Title: Negative-mode phosphatidylethanolamine and ceramide species in mouse cerebrum and spinal cord with sulfatide deficiency and Trem2 knockout

Sulfatides are myelin glycolipids produced by cerebroside sulfotransferase (CST) in oligodendrocytes. In this model, CST is deleted in adult oligodendrocytes through a floxed allele and an inducible Plp1-CreERT driver, with or without a constitutive knockout of the microglial receptor Trem2. Cerebrum and spinal cord lipids were profiled by shotgun lipidomics in negative ion mode, covering phosphatidylethanolamines, including ether and plasmalogen forms, and ceramides.

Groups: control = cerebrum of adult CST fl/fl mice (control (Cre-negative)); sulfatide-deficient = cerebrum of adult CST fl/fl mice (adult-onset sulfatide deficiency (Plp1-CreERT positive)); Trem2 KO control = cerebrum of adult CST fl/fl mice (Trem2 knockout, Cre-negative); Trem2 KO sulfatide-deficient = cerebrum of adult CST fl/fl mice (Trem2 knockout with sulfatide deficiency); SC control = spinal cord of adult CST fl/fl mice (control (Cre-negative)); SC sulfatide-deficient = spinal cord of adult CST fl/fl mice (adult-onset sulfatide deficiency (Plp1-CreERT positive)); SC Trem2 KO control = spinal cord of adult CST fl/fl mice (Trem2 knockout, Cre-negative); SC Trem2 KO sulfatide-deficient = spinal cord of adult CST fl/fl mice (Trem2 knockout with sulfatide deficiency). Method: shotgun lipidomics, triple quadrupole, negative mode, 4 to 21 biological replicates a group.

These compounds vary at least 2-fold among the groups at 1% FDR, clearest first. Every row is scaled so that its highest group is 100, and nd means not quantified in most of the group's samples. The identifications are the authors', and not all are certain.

Compound,control,sulfatide-deficient,Trem2 KO control,Trem2 KO sulfatide-deficient,SC control,SC sulfatide-deficient,SC Trem2 KO control,SC Trem2 KO sulfatide-deficient
PE P-18:1/20:0,15,8,16,7,97,79,100,82
PE O-18:0/18:1,15,9,15,8,98,82,100,81
PE P-18:0/18:1 or PE P-16:0/20:1,18,11,18,10,100,87,97,90
PE P-20:1/18:1 or PE P-18:1/20:1,22,11,24,10,98,76,100,82
PE P-18:1/16:0 or PE P-16:0/18:1,19,13,19,11,96,94,100,94
PE P-18:1/18:1 or PE P-18:0/18:2 or PE P-16:0/20:2,25,15,26,14,100,96,92,93
Cer 18:1;O2/18:0,100,82,71,84,18,20,17,17
PE 16:0/18:2 or PE 16:1/18:1,21,17,20,17,91,98,90,100
PE P-16:0/20:3 or PE P-18:1/18:2,27,24,26,19,100,91,93,91
PE 18:0/18:2 or PE 18:1/18:1 or PE 16:0/20:2,30,21,31,24,100,86,99,84
PE P-18:0/16:0 or PE P-16:0/18:0,34,27,32,27,96,88,100,89
PE 18:0/18:1 or PE 16:0/20:1,48,29,51,29,99,88,100,83
PE P-18:0/20:3,46,35,43,30,100,92,98,87
PE P-18:0/22:5 or PE P-18:1/22:4,52,36,53,34,100,82,96,79
PE 16:0/18:1,51,38,51,41,100,94,100,92
PE P-18:0/22:4 or PE P-20:0/20:4 or PE P-18:1/22:3,60,49,57,42,100,89,94,85
PE 18:0/20:3 or PE 18:1/20:2 or PE 16:0/22:3,59,51,57,43,98,91,100,91
PE 18:1/20:4 or PE 16:0/22:5,55,45,52,47,100,89,99,93
PE P-18:1/20:4 or PE P-16:0/22:5,65,48,64,46,100,95,95,94
PE P-16:0/22:6 or PE 18:0/18:0 or PE P-18:2/20:4,100,94,86,91,49,52,48,53
PE 20:0/20:4 or PE 18:0/22:4,100,86,89,75,62,48,59,47
Cer 18:1;O2/24:1,52,37,61,39,100,78,70,59

Most ethanolamine plasmalogens and other ether PE species, which are characteristic of myelin, are higher in spinal cord than in cerebrum, some several-fold, though PE P-16:0/22:6 (or its isobaric alternatives) is about twice as high in cerebrum. Within each tissue they tend to be lower in the sulfatide-deficient groups, whether or not Trem2 is present. Ceramide with a C18:0 chain is also higher in cerebrum, about five-fold, and many species are isobaric so their listed chain compositions are alternatives.